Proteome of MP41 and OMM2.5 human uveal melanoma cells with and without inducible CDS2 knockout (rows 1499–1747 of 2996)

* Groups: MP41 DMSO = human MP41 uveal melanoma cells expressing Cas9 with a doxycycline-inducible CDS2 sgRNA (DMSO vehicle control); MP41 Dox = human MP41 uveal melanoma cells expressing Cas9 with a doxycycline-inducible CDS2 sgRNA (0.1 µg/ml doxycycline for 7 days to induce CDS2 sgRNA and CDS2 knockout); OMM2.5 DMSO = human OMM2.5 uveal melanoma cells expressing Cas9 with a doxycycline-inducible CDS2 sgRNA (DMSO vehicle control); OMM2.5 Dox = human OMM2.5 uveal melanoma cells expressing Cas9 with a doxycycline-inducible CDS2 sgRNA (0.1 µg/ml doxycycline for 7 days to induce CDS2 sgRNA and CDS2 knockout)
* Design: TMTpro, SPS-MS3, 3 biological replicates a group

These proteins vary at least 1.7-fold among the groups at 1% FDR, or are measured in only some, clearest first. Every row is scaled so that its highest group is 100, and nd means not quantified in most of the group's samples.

COQ10B: MP41 DMSO = 35, MP41 Dox = 50, OMM2.5 DMSO = 85, OMM2.5 Dox = 100; DEPDC1B: MP41 DMSO = 100, MP41 Dox = 75, OMM2.5 DMSO = 98, OMM2.5 Dox = 28; MTRR: MP41 DMSO = 100, MP41 Dox = 91, OMM2.5 DMSO = 52, OMM2.5 Dox = 46; RASSF7: MP41 DMSO = 43, MP41 Dox = 39, OMM2.5 DMSO = 100, OMM2.5 Dox = 70; SARS2: MP41 DMSO = 45, MP41 Dox = 50, OMM2.5 DMSO = 79, OMM2.5 Dox = 100; ZNF618: MP41 DMSO = 35, MP41 Dox = 41, OMM2.5 DMSO = 100, OMM2.5 Dox = 82; IARS1: MP41 DMSO = 44, MP41 Dox = 48, OMM2.5 DMSO = 88, OMM2.5 Dox = 100; ATG7: MP41 DMSO = 92, MP41 Dox = 100, OMM2.5 DMSO = 45, OMM2.5 Dox = 51; TTC7B: MP41 DMSO = 87, MP41 Dox = 100, OMM2.5 DMSO = 46, OMM2.5 Dox = 51; OTULIN: MP41 DMSO = 99, MP41 Dox = 100, OMM2.5 DMSO = 51, OMM2.5 Dox = 41; NEK7: MP41 DMSO = 52, MP41 Dox = 43, OMM2.5 DMSO = 100, OMM2.5 Dox = 54; GPRIN3: MP41 DMSO = 100, MP41 Dox = 81, OMM2.5 DMSO = 57, OMM2.5 Dox = 31; LIPA: MP41 DMSO = 40, MP41 Dox = 52, OMM2.5 DMSO = 47, OMM2.5 Dox = 100; MAT1A: MP41 DMSO = 100, MP41 Dox = 99, OMM2.5 DMSO = 48, OMM2.5 Dox = 51; WDR55: MP41 DMSO = 50, MP41 Dox = 45, OMM2.5 DMSO = 72, OMM2.5 Dox = 100; PKM: MP41 DMSO = 100, MP41 Dox = 95, OMM2.5 DMSO = 49, OMM2.5 Dox = 48; AGRN: MP41 DMSO = 100, MP41 Dox = 69, OMM2.5 DMSO = 38, OMM2.5 Dox = 20; ACOT7: MP41 DMSO = 100, MP41 Dox = 97, OMM2.5 DMSO = 48, OMM2.5 Dox = 61; SLC35A1: MP41 DMSO = 51, MP41 Dox = 41, OMM2.5 DMSO = 100, OMM2.5 Dox = 76; PRDM2: MP41 DMSO = 97, MP41 Dox = 100, OMM2.5 DMSO = 45, OMM2.5 Dox = 49.
KCTD9: MP41 DMSO = 100, MP41 Dox = 95, OMM2.5 DMSO = 39, OMM2.5 Dox = 37; EPHA2: MP41 DMSO = 100, MP41 Dox = 96, OMM2.5 DMSO = 48, OMM2.5 Dox = 42; SDR39U1: MP41 DMSO = 42, MP41 Dox = 50, OMM2.5 DMSO = 71, OMM2.5 Dox = 100; PIN4: MP41 DMSO = 38, MP41 Dox = 42, OMM2.5 DMSO = 100, OMM2.5 Dox = 78; POLE2: MP41 DMSO = 89, MP41 Dox = 81, OMM2.5 DMSO = 100, OMM2.5 Dox = 39; PPP1R18: MP41 DMSO = 47, MP41 Dox = 47, OMM2.5 DMSO = 88, OMM2.5 Dox = 100; OSTM1: MP41 DMSO = 93, MP41 Dox = 100, OMM2.5 DMSO = 39, OMM2.5 Dox = 50; CALR: MP41 DMSO = 96, MP41 Dox = 100, OMM2.5 DMSO = 47, OMM2.5 Dox = 49; SREBF2: MP41 DMSO = 74, MP41 Dox = 100, OMM2.5 DMSO = 41, OMM2.5 Dox = 47; PEF1: MP41 DMSO = 88, MP41 Dox = 100, OMM2.5 DMSO = 31, OMM2.5 Dox = 49; MAD2L1: MP41 DMSO = 100, MP41 Dox = 86, OMM2.5 DMSO = 64, OMM2.5 Dox = 38; TXNRD3: MP41 DMSO = 36, MP41 Dox = 47, OMM2.5 DMSO = 86, OMM2.5 Dox = 100; NKX2-1: MP41 DMSO = 56, MP41 Dox = 43, OMM2.5 DMSO = 100, OMM2.5 Dox = 68; PARVB: MP41 DMSO = 100, MP41 Dox = 92, OMM2.5 DMSO = 65, OMM2.5 Dox = 45; NAXD: MP41 DMSO = 41, MP41 Dox = 46, OMM2.5 DMSO = 85, OMM2.5 Dox = 100; NFAT5: MP41 DMSO = 100, MP41 Dox = 88, OMM2.5 DMSO = 56, OMM2.5 Dox = 42; RRAGA: MP41 DMSO = 91, MP41 Dox = 100, OMM2.5 DMSO = 43, OMM2.5 Dox = 60; CHKA: MP41 DMSO = 46, MP41 Dox = 47, OMM2.5 DMSO = 100, OMM2.5 Dox = 89; ENDOG: MP41 DMSO = 33, MP41 Dox = 40, OMM2.5 DMSO = 50, OMM2.5 Dox = 100; AP3S2: MP41 DMSO = 48, MP41 Dox = 40, OMM2.5 DMSO = 100, OMM2.5 Dox = 88.
MPRIP: MP41 DMSO = 92, MP41 Dox = 100, OMM2.5 DMSO = 48, OMM2.5 Dox = 46; MAP1LC3B2: MP41 DMSO = 76, MP41 Dox = 100, OMM2.5 DMSO = 38, OMM2.5 Dox = 89; GTF2B: MP41 DMSO = 91, MP41 Dox = 100, OMM2.5 DMSO = 45, OMM2.5 Dox = 49; TJAP1: MP41 DMSO = 98, MP41 Dox = 100, OMM2.5 DMSO = 44, OMM2.5 Dox = 44; CTSZ: MP41 DMSO = 99, MP41 Dox = 100, OMM2.5 DMSO = 46, OMM2.5 Dox = 54; ARFGEF1: MP41 DMSO = 45, MP41 Dox = 49, OMM2.5 DMSO = 94, OMM2.5 Dox = 100; CLYBL: MP41 DMSO = 37, MP41 Dox = 45, OMM2.5 DMSO = 60, OMM2.5 Dox = 100; NAA40: MP41 DMSO = 100, MP41 Dox = 88, OMM2.5 DMSO = 53, OMM2.5 Dox = 43; TIMM21: MP41 DMSO = 100, MP41 Dox = 85, OMM2.5 DMSO = 43, OMM2.5 Dox = 42; CRPPA: MP41 DMSO = 100, MP41 Dox = 95, OMM2.5 DMSO = 45, OMM2.5 Dox = 56; CYBC1: MP41 DMSO = 43, MP41 Dox = 38, OMM2.5 DMSO = 73, OMM2.5 Dox = 100; LMNA: MP41 DMSO = 91, MP41 Dox = 100, OMM2.5 DMSO = 46, OMM2.5 Dox = 62; TMEM205: MP41 DMSO = 37, MP41 Dox = 40, OMM2.5 DMSO = 58, OMM2.5 Dox = 100; CCDC50: MP41 DMSO = 42, MP41 Dox = 42, OMM2.5 DMSO = 84, OMM2.5 Dox = 100; TSPAN14: MP41 DMSO = 49, MP41 Dox = 44, OMM2.5 DMSO = 100, OMM2.5 Dox = 86; RMDN2: MP41 DMSO = 100, MP41 Dox = 98, OMM2.5 DMSO = 44, OMM2.5 Dox = 56; GINS4: MP41 DMSO = 79, MP41 Dox = 63, OMM2.5 DMSO = 100, OMM2.5 Dox = 37; PRMT7: MP41 DMSO = 54, MP41 Dox = 41, OMM2.5 DMSO = 100, OMM2.5 Dox = 83; SLC12A4: MP41 DMSO = 85, MP41 Dox = 100, OMM2.5 DMSO = 43, OMM2.5 Dox = 53; PLA2G4A: MP41 DMSO = 50, MP41 Dox = 47, OMM2.5 DMSO = 100, OMM2.5 Dox = 95.
ARL3: MP41 DMSO = 91, MP41 Dox = 100, OMM2.5 DMSO = 38, OMM2.5 Dox = 41; LACTB2: MP41 DMSO = 48, MP41 Dox = 46, OMM2.5 DMSO = 84, OMM2.5 Dox = 100; FBLN1: MP41 DMSO = 100, MP41 Dox = 92, OMM2.5 DMSO = 71, OMM2.5 Dox = 38; NFKB1: MP41 DMSO = 100, MP41 Dox = 96, OMM2.5 DMSO = 52, OMM2.5 Dox = 49; DCAF8: MP41 DMSO = 43, MP41 Dox = 48, OMM2.5 DMSO = 95, OMM2.5 Dox = 100; RIOX1: MP41 DMSO = 93, MP41 Dox = 100, OMM2.5 DMSO = 46, OMM2.5 Dox = 60; ABRAXAS1: MP41 DMSO = 95, MP41 Dox = 100, OMM2.5 DMSO = 41, OMM2.5 Dox = 49; SIRPA: MP41 DMSO = 100, MP41 Dox = 80, OMM2.5 DMSO = 60, OMM2.5 Dox = 40; OGA: MP41 DMSO = 45, MP41 Dox = 59, OMM2.5 DMSO = 84, OMM2.5 Dox = 100; PRKAR2A: MP41 DMSO = 97, MP41 Dox = 100, OMM2.5 DMSO = 43, OMM2.5 Dox = 54; GNL2: MP41 DMSO = 100, MP41 Dox = 100, OMM2.5 DMSO = 46, OMM2.5 Dox = 53; SESTD1: MP41 DMSO = 74, MP41 Dox = 73, OMM2.5 DMSO = 100, OMM2.5 Dox = 43; UQCRB: MP41 DMSO = 37, MP41 Dox = 40, OMM2.5 DMSO = 79, OMM2.5 Dox = 100; MTFR1: MP41 DMSO = 45, MP41 Dox = 54, OMM2.5 DMSO = 85, OMM2.5 Dox = 100; FAM53B: MP41 DMSO = 95, MP41 Dox = 100, OMM2.5 DMSO = 60, OMM2.5 Dox = 37; TPP2: MP41 DMSO = 100, MP41 Dox = 94, OMM2.5 DMSO = 51, OMM2.5 Dox = 47; DOP1B: MP41 DMSO = 44, MP41 Dox = 44, OMM2.5 DMSO = 99, OMM2.5 Dox = 100; TIMM8B: MP41 DMSO = 38, MP41 Dox = 40, OMM2.5 DMSO = 90, OMM2.5 Dox = 100; ENOSF1: MP41 DMSO = 45, MP41 Dox = 54, OMM2.5 DMSO = 94, OMM2.5 Dox = 100; ZNF292: MP41 DMSO = 100, MP41 Dox = 92, OMM2.5 DMSO = 56, OMM2.5 Dox = 44.
PRKCE: MP41 DMSO = 100, MP41 Dox = 98, OMM2.5 DMSO = 55, OMM2.5 Dox = 40; MTCH1: MP41 DMSO = 100, MP41 Dox = 53, OMM2.5 DMSO = 73, OMM2.5 Dox = 39; CTNND1: MP41 DMSO = 100, MP41 Dox = 96, OMM2.5 DMSO = 58, OMM2.5 Dox = 48; RNF169: MP41 DMSO = 93, MP41 Dox = 100, OMM2.5 DMSO = 56, OMM2.5 Dox = 40; FCRLA: MP41 DMSO = 52, MP41 Dox = 100, OMM2.5 DMSO = 30, OMM2.5 Dox = 44; MGAT1: MP41 DMSO = 42, MP41 Dox = 48, OMM2.5 DMSO = 98, OMM2.5 Dox = 100; AKR7A2: MP41 DMSO = 100, MP41 Dox = 91, OMM2.5 DMSO = 45, OMM2.5 Dox = 47; TWF1: MP41 DMSO = 96, MP41 Dox = 100, OMM2.5 DMSO = 52, OMM2.5 Dox = 46; CITED1: MP41 DMSO = 31, MP41 Dox = 32, OMM2.5 DMSO = 100, OMM2.5 Dox = 81; PAAF1: MP41 DMSO = 40, MP41 Dox = 45, OMM2.5 DMSO = 100, OMM2.5 Dox = 99; HEATR1: MP41 DMSO = 42, MP41 Dox = 43, OMM2.5 DMSO = 93, OMM2.5 Dox = 100; PYROXD1: MP41 DMSO = 96, MP41 Dox = 100, OMM2.5 DMSO = 55, OMM2.5 Dox = 42; RINT1: MP41 DMSO = 46, MP41 Dox = 42, OMM2.5 DMSO = 100, OMM2.5 Dox = 98; AKT1: MP41 DMSO = 100, MP41 Dox = 89, OMM2.5 DMSO = 52, OMM2.5 Dox = 45; DNPEP: MP41 DMSO = 45, MP41 Dox = 40, OMM2.5 DMSO = 100, OMM2.5 Dox = 81; POLD3: MP41 DMSO = 100, MP41 Dox = 95, OMM2.5 DMSO = 89, OMM2.5 Dox = 43; MFSD10: MP41 DMSO = 51, MP41 Dox = 44, OMM2.5 DMSO = 100, OMM2.5 Dox = 94; PPOX: MP41 DMSO = 39, MP41 Dox = 39, OMM2.5 DMSO = 73, OMM2.5 Dox = 100; DNAJC30: MP41 DMSO = 95, MP41 Dox = 100, OMM2.5 DMSO = 50, OMM2.5 Dox = 40; ACAA2: MP41 DMSO = 96, MP41 Dox = 100, OMM2.5 DMSO = 44, OMM2.5 Dox = 59.
TLE5: MP41 DMSO = 37, MP41 Dox = 38, OMM2.5 DMSO = 100, OMM2.5 Dox = 92; JUNB: MP41 DMSO = 34, MP41 Dox = 46, OMM2.5 DMSO = 44, OMM2.5 Dox = 100; NDRG2: MP41 DMSO = 42, MP41 Dox = 41, OMM2.5 DMSO = 100, OMM2.5 Dox = 85; TANGO6: MP41 DMSO = 96, MP41 Dox = 100, OMM2.5 DMSO = 51, OMM2.5 Dox = 45; HNMT: MP41 DMSO = 88, MP41 Dox = 100, OMM2.5 DMSO = 40, OMM2.5 Dox = 45; ENTPD5: MP41 DMSO = 87, MP41 Dox = 100, OMM2.5 DMSO = 47, OMM2.5 Dox = 64; AHSA1: MP41 DMSO = 52, MP41 Dox = 48, OMM2.5 DMSO = 100, OMM2.5 Dox = 90; DYNC2I1: MP41 DMSO = 48, MP41 Dox = 51, OMM2.5 DMSO = 100, OMM2.5 Dox = 94; DNASE1L1: MP41 DMSO = 96, MP41 Dox = 100, OMM2.5 DMSO = 65, OMM2.5 Dox = 44; RNPEP: MP41 DMSO = 49, MP41 Dox = 50, OMM2.5 DMSO = 90, OMM2.5 Dox = 100; PLCG1: MP41 DMSO = 100, MP41 Dox = 86, OMM2.5 DMSO = 52, OMM2.5 Dox = 43; GNPAT: MP41 DMSO = 49, MP41 Dox = 42, OMM2.5 DMSO = 100, OMM2.5 Dox = 77; RPA1: MP41 DMSO = 97, MP41 Dox = 100, OMM2.5 DMSO = 58, OMM2.5 Dox = 49; RASSF3: MP41 DMSO = 94, MP41 Dox = 100, OMM2.5 DMSO = 54, OMM2.5 Dox = 46; IL16: MP41 DMSO = 100, MP41 Dox = 90, OMM2.5 DMSO = 58, OMM2.5 Dox = 37; GAA: MP41 DMSO = 43, MP41 Dox = 51, OMM2.5 DMSO = 80, OMM2.5 Dox = 100; TPM4: MP41 DMSO = 92, MP41 Dox = 100, OMM2.5 DMSO = 38, OMM2.5 Dox = 48; MAP1S: MP41 DMSO = 48, MP41 Dox = 53, OMM2.5 DMSO = 96, OMM2.5 Dox = 100; BMP2K: MP41 DMSO = 100, MP41 Dox = 91, OMM2.5 DMSO = 46, OMM2.5 Dox = 43; TMEM17: MP41 DMSO = 43, MP41 Dox = 54, OMM2.5 DMSO = 55, OMM2.5 Dox = 100.
SNCA: MP41 DMSO = 72, MP41 Dox = 100, OMM2.5 DMSO = 42, OMM2.5 Dox = 48; CHPF2: MP41 DMSO = 45, MP41 Dox = 58, OMM2.5 DMSO = 90, OMM2.5 Dox = 100; GLYCTK: MP41 DMSO = 36, MP41 Dox = 43, OMM2.5 DMSO = 93, OMM2.5 Dox = 100; UBE2B: MP41 DMSO = 100, MP41 Dox = 91, OMM2.5 DMSO = 52, OMM2.5 Dox = 45; MAPK11: MP41 DMSO = 40, MP41 Dox = 45, OMM2.5 DMSO = 100, OMM2.5 Dox = 99; PFN2: MP41 DMSO = 99, MP41 Dox = 100, OMM2.5 DMSO = 36, OMM2.5 Dox = 57; USP33: MP41 DMSO = 97, MP41 Dox = 100, OMM2.5 DMSO = 49, OMM2.5 Dox = 44; TAF6L: MP41 DMSO = 97, MP41 Dox = 100, OMM2.5 DMSO = 46, OMM2.5 Dox = 47; PAFAH1B2: MP41 DMSO = 41, MP41 Dox = 40, OMM2.5 DMSO = 99, OMM2.5 Dox = 100; RBL1: MP41 DMSO = 100, MP41 Dox = 90, OMM2.5 DMSO = 54, OMM2.5 Dox = 35; PDIA3: MP41 DMSO = 94, MP41 Dox = 100, OMM2.5 DMSO = 43, OMM2.5 Dox = 55; OTUB1: MP41 DMSO = 96, MP41 Dox = 100, OMM2.5 DMSO = 50, OMM2.5 Dox = 59; CHEK2: MP41 DMSO = 98, MP41 Dox = 100, OMM2.5 DMSO = 50, OMM2.5 Dox = 47; LPIN1: MP41 DMSO = 100, MP41 Dox = 71, OMM2.5 DMSO = 49, OMM2.5 Dox = 42; TMEM104: MP41 DMSO = 41, MP41 Dox = 35, OMM2.5 DMSO = 80, OMM2.5 Dox = 100; PPP2R2A: MP41 DMSO = 100, MP41 Dox = 93, OMM2.5 DMSO = 46, OMM2.5 Dox = 43; OGDHL: MP41 DMSO = 100, MP41 Dox = 99, OMM2.5 DMSO = 49, OMM2.5 Dox = 46; STX7: MP41 DMSO = 95, MP41 Dox = 100, OMM2.5 DMSO = 41, OMM2.5 Dox = 57; NBEAL1: MP41 DMSO = 43, MP41 Dox = 53, OMM2.5 DMSO = 92, OMM2.5 Dox = 100; DNMT3A: MP41 DMSO = 100, MP41 Dox = 94, OMM2.5 DMSO = 71, OMM2.5 Dox = 46.
CAPZA1: MP41 DMSO = 100, MP41 Dox = 97, OMM2.5 DMSO = 48, OMM2.5 Dox = 50; TUBB: MP41 DMSO = 100, MP41 Dox = 90, OMM2.5 DMSO = 46, OMM2.5 Dox = 49; NECAB3: MP41 DMSO = 44, MP41 Dox = 39, OMM2.5 DMSO = 100, OMM2.5 Dox = 89; SEC16A: MP41 DMSO = 43, MP41 Dox = 48, OMM2.5 DMSO = 78, OMM2.5 Dox = 100; KAT2B: MP41 DMSO = 100, MP41 Dox = 91, OMM2.5 DMSO = 41, OMM2.5 Dox = 42; TBCE: MP41 DMSO = 46, MP41 Dox = 47, OMM2.5 DMSO = 100, OMM2.5 Dox = 99; LUZP1: MP41 DMSO = 100, MP41 Dox = 94, OMM2.5 DMSO = 70, OMM2.5 Dox = 48; ANKRD27: MP41 DMSO = 90, MP41 Dox = 100, OMM2.5 DMSO = 50, OMM2.5 Dox = 53; CLK1: MP41 DMSO = 41, MP41 Dox = 49, OMM2.5 DMSO = 92, OMM2.5 Dox = 100; REEP4: MP41 DMSO = 85, MP41 Dox = 100, OMM2.5 DMSO = 46, OMM2.5 Dox = 48; ARPP19: MP41 DMSO = 94, MP41 Dox = 100, OMM2.5 DMSO = 42, OMM2.5 Dox = 47; FTSJ3: MP41 DMSO = 45, MP41 Dox = 49, OMM2.5 DMSO = 80, OMM2.5 Dox = 100; SLCO4A1: MP41 DMSO = 100, MP41 Dox = 71, OMM2.5 DMSO = 96, OMM2.5 Dox = 18; GINS3: MP41 DMSO = 99, MP41 Dox = 75, OMM2.5 DMSO = 100, OMM2.5 Dox = 41; WASHC2C: MP41 DMSO = 46, MP41 Dox = 41, OMM2.5 DMSO = 71, OMM2.5 Dox = 100; DCLK2: MP41 DMSO = 99, MP41 Dox = 100, OMM2.5 DMSO = 52, OMM2.5 Dox = 43; SEMA6A: MP41 DMSO = 100, MP41 Dox = 77, OMM2.5 DMSO = 66, OMM2.5 Dox = 42; CAPN7: MP41 DMSO = 100, MP41 Dox = 87, OMM2.5 DMSO = 40, OMM2.5 Dox = 34; BRF2: MP41 DMSO = 99, MP41 Dox = 100, OMM2.5 DMSO = 42, OMM2.5 Dox = 42; TUSC1: MP41 DMSO = 100, MP41 Dox = 99, OMM2.5 DMSO = 45, OMM2.5 Dox = 67.
PIKFYVE: MP41 DMSO = 49, MP41 Dox = 49, OMM2.5 DMSO = 100, OMM2.5 Dox = 80; AGPAT1: MP41 DMSO = 48, MP41 Dox = 56, OMM2.5 DMSO = 62, OMM2.5 Dox = 100; LMCD1: MP41 DMSO = 100, MP41 Dox = 95, OMM2.5 DMSO = 57, OMM2.5 Dox = 46; ZC3H15: MP41 DMSO = 48, MP41 Dox = 44, OMM2.5 DMSO = 100, OMM2.5 Dox = 85; CDK6: MP41 DMSO = 100, MP41 Dox = 86, OMM2.5 DMSO = 82, OMM2.5 Dox = 46; SGPL1: MP41 DMSO = 46, MP41 Dox = 47, OMM2.5 DMSO = 75, OMM2.5 Dox = 100; SBF2: MP41 DMSO = 92, MP41 Dox = 100, OMM2.5 DMSO = 54, OMM2.5 Dox = 42; CSRP2: MP41 DMSO = 31, MP41 Dox = 32, OMM2.5 DMSO = 100, OMM2.5 Dox = 42; TASP1: MP41 DMSO = 84, MP41 Dox = 100, OMM2.5 DMSO = 38, OMM2.5 Dox = 53; TCEAL3: MP41 DMSO = 28, MP41 Dox = 32, OMM2.5 DMSO = 68, OMM2.5 Dox = 100; PPP4R2: MP41 DMSO = 100, MP41 Dox = 92, OMM2.5 DMSO = 57, OMM2.5 Dox = 49; TCF12: MP41 DMSO = 100, MP41 Dox = 80, OMM2.5 DMSO = 67, OMM2.5 Dox = 44; TUBB6: MP41 DMSO = 47, MP41 Dox = 51, OMM2.5 DMSO = 79, OMM2.5 Dox = 100; GAPDH: MP41 DMSO = 100, MP41 Dox = 76, OMM2.5 DMSO = 58, OMM2.5 Dox = 39; PDLIM1: MP41 DMSO = 100, MP41 Dox = 90, OMM2.5 DMSO = 51, OMM2.5 Dox = 41; AP1AR: MP41 DMSO = 98, MP41 Dox = 100, OMM2.5 DMSO = 41, OMM2.5 Dox = 60; ITGB5: MP41 DMSO = 100, MP41 Dox = 78, OMM2.5 DMSO = 86, OMM2.5 Dox = 37; ABCC5: MP41 DMSO = 100, MP41 Dox = 75, OMM2.5 DMSO = 91, OMM2.5 Dox = 42; ARHGAP18: MP41 DMSO = 100, MP41 Dox = 86, OMM2.5 DMSO = 49, OMM2.5 Dox = 41; GATAD2B: MP41 DMSO = 99, MP41 Dox = 100, OMM2.5 DMSO = 59, OMM2.5 Dox = 51.
CCNL2: MP41 DMSO = 100, MP41 Dox = 91, OMM2.5 DMSO = 54, OMM2.5 Dox = 45; POLG: MP41 DMSO = 48, MP41 Dox = 58, OMM2.5 DMSO = 87, OMM2.5 Dox = 100; UBE2H: MP41 DMSO = 41, MP41 Dox = 46, OMM2.5 DMSO = 100, OMM2.5 Dox = 81; TTLL12: MP41 DMSO = 29, MP41 Dox = 32, OMM2.5 DMSO = 70, OMM2.5 Dox = 100; DHCR7: MP41 DMSO = 36, MP41 Dox = 46, OMM2.5 DMSO = 44, OMM2.5 Dox = 100; HPS5: MP41 DMSO = 100, MP41 Dox = 99, OMM2.5 DMSO = 50, OMM2.5 Dox = 49; HNRNPF: MP41 DMSO = 49, MP41 Dox = 44, OMM2.5 DMSO = 100, OMM2.5 Dox = 91; YJU2: MP41 DMSO = 48, MP41 Dox = 54, OMM2.5 DMSO = 100, OMM2.5 Dox = 100; PLEKHG2: MP41 DMSO = 43, MP41 Dox = 40, OMM2.5 DMSO = 100, OMM2.5 Dox = 73; GSTK1: MP41 DMSO = 47, MP41 Dox = 51, OMM2.5 DMSO = 80, OMM2.5 Dox = 100; ST3GAL6: MP41 DMSO = 51, MP41 Dox = 41, OMM2.5 DMSO = 93, OMM2.5 Dox = 100; GPSM1: MP41 DMSO = 45, MP41 Dox = 56, OMM2.5 DMSO = 100, OMM2.5 Dox = 100; BET1L: MP41 DMSO = 43, MP41 Dox = 40, OMM2.5 DMSO = 76, OMM2.5 Dox = 100; ZFP91: MP41 DMSO = 100, MP41 Dox = 99, OMM2.5 DMSO = 57, OMM2.5 Dox = 45; JAGN1: MP41 DMSO = 45, MP41 Dox = 49, OMM2.5 DMSO = 65, OMM2.5 Dox = 100; CAMSAP2: MP41 DMSO = 50, MP41 Dox = 49, OMM2.5 DMSO = 100, OMM2.5 Dox = 85; SLC23A2: MP41 DMSO = 54, MP41 Dox = 44, OMM2.5 DMSO = 82, OMM2.5 Dox = 100; CLPP: MP41 DMSO = 50, MP41 Dox = 52, OMM2.5 DMSO = 88, OMM2.5 Dox = 100; RRM2B: MP41 DMSO = 96, MP41 Dox = 100, OMM2.5 DMSO = 50, OMM2.5 Dox = 53; TJP2: MP41 DMSO = 100, MP41 Dox = 90, OMM2.5 DMSO = 51, OMM2.5 Dox = 37.
HIP1R: MP41 DMSO = 100, MP41 Dox = 93, OMM2.5 DMSO = 52, OMM2.5 Dox = 41; AMZ2: MP41 DMSO = 43, MP41 Dox = 46, OMM2.5 DMSO = 100, OMM2.5 Dox = 72; LIG4: MP41 DMSO = 45, MP41 Dox = 48, OMM2.5 DMSO = 85, OMM2.5 Dox = 100; SOAT1: MP41 DMSO = 31, MP41 Dox = 44, OMM2.5 DMSO = 57, OMM2.5 Dox = 100; BICD1: MP41 DMSO = 95, MP41 Dox = 100, OMM2.5 DMSO = 42, OMM2.5 Dox = 48; CCPG1: MP41 DMSO = 37, MP41 Dox = 59, OMM2.5 DMSO = 51, OMM2.5 Dox = 100; ACSL1: MP41 DMSO = 42, MP41 Dox = 47, OMM2.5 DMSO = 99, OMM2.5 Dox = 100; KAT2A: MP41 DMSO = 45, MP41 Dox = 58, OMM2.5 DMSO = 100, OMM2.5 Dox = 92; ISYNA1: MP41 DMSO = 41, MP41 Dox = 42, OMM2.5 DMSO = 100, OMM2.5 Dox = 70; PPP3R1: MP41 DMSO = 100, MP41 Dox = 72, OMM2.5 DMSO = 81, OMM2.5 Dox = 41; ABCC2: MP41 DMSO = 98, MP41 Dox = 100, OMM2.5 DMSO = 55, OMM2.5 Dox = 48; LIMK1: MP41 DMSO = 49, MP41 Dox = 48, OMM2.5 DMSO = 85, OMM2.5 Dox = 100; BARD1: MP41 DMSO = 84, MP41 Dox = 75, OMM2.5 DMSO = 100, OMM2.5 Dox = 39; TKT: MP41 DMSO = 100, MP41 Dox = 88, OMM2.5 DMSO = 47, OMM2.5 Dox = 56; PEA15: MP41 DMSO = 48, MP41 Dox = 43, OMM2.5 DMSO = 87, OMM2.5 Dox = 100; NME7: MP41 DMSO = 43, MP41 Dox = 57, OMM2.5 DMSO = 100, OMM2.5 Dox = 92; RIPOR2: MP41 DMSO = 40, MP41 Dox = 35, OMM2.5 DMSO = 100, OMM2.5 Dox = 41; ZEB2: MP41 DMSO = 100, MP41 Dox = 98, OMM2.5 DMSO = 37, OMM2.5 Dox = 49; ZNF281: MP41 DMSO = 55, MP41 Dox = 46, OMM2.5 DMSO = 100, OMM2.5 Dox = 93; ODF2: MP41 DMSO = 98, MP41 Dox = 100, OMM2.5 DMSO = 63, OMM2.5 Dox = 45.
PARP9: MP41 DMSO = 47, MP41 Dox = 39, OMM2.5 DMSO = 100, OMM2.5 Dox = 99; GOLM2: MP41 DMSO = 47, MP41 Dox = 54, OMM2.5 DMSO = 82, OMM2.5 Dox = 100; LNPEP: MP41 DMSO = 100, MP41 Dox = 95, OMM2.5 DMSO = 48, OMM2.5 Dox = 62; RAD51C: MP41 DMSO = 91, MP41 Dox = 100, OMM2.5 DMSO = 72, OMM2.5 Dox = 39; SETD2: MP41 DMSO = 100, MP41 Dox = 93, OMM2.5 DMSO = 64, OMM2.5 Dox = 48; PDCL: MP41 DMSO = 38, MP41 Dox = 42, OMM2.5 DMSO = 100, OMM2.5 Dox = 76; GLS: MP41 DMSO = 47, MP41 Dox = 45, OMM2.5 DMSO = 91, OMM2.5 Dox = 100; MBIP: MP41 DMSO = 100, MP41 Dox = 95, OMM2.5 DMSO = 50, OMM2.5 Dox = 48; C11orf96: MP41 DMSO = 42, MP41 Dox = 49, OMM2.5 DMSO = 89, OMM2.5 Dox = 100; NOVA1: MP41 DMSO = 43, MP41 Dox = 47, OMM2.5 DMSO = 100, OMM2.5 Dox = 83; RALGAPA2: MP41 DMSO = 100, MP41 Dox = 88, OMM2.5 DMSO = 61, OMM2.5 Dox = 43; PLEKHH2: MP41 DMSO = 99, MP41 Dox = 100, OMM2.5 DMSO = 54, OMM2.5 Dox = 41; COA1: MP41 DMSO = 51, MP41 Dox = 45, OMM2.5 DMSO = 100, OMM2.5 Dox = 89; SMPD2: MP41 DMSO = 43, MP41 Dox = 49, OMM2.5 DMSO = 78, OMM2.5 Dox = 100; STARD13: MP41 DMSO = 100, MP41 Dox = 95, OMM2.5 DMSO = 55, OMM2.5 Dox = 46; SIRT2: MP41 DMSO = 78, MP41 Dox = 100, OMM2.5 DMSO = 39, OMM2.5 Dox = 43; APAF1: MP41 DMSO = 99, MP41 Dox = 100, OMM2.5 DMSO = 48, OMM2.5 Dox = 52; HMGN2: MP41 DMSO = 99, MP41 Dox = 100, OMM2.5 DMSO = 46, OMM2.5 Dox = 42; IDE: MP41 DMSO = 55, MP41 Dox = 49, OMM2.5 DMSO = 91, OMM2.5 Dox = 100; PALB2: MP41 DMSO = 100, MP41 Dox = 99, OMM2.5 DMSO = 61, OMM2.5 Dox = 49.
SLC25A25: MP41 DMSO = 46, MP41 Dox = 54, OMM2.5 DMSO = 83, OMM2.5 Dox = 100; CENPX: MP41 DMSO = 100, MP41 Dox = 89, OMM2.5 DMSO = 75, OMM2.5 Dox = 29; ANKRD16: MP41 DMSO = 57, MP41 Dox = 39, OMM2.5 DMSO = 100, OMM2.5 Dox = 100; LUM: MP41 DMSO = 66, MP41 Dox = 100, OMM2.5 DMSO = 38, OMM2.5 Dox = 57; PRPF19: MP41 DMSO = 100, MP41 Dox = 100, OMM2.5 DMSO = 51, OMM2.5 Dox = 61; FXR2: MP41 DMSO = 100, MP41 Dox = 95, OMM2.5 DMSO = 51, OMM2.5 Dox = 56; PLBD2: MP41 DMSO = 76, MP41 Dox = 100, OMM2.5 DMSO = 47, OMM2.5 Dox = 62; ASF1B: MP41 DMSO = 100, MP41 Dox = 97, OMM2.5 DMSO = 94, OMM2.5 Dox = 36; FRYL: MP41 DMSO = 50, MP41 Dox = 49, OMM2.5 DMSO = 100, OMM2.5 Dox = 83.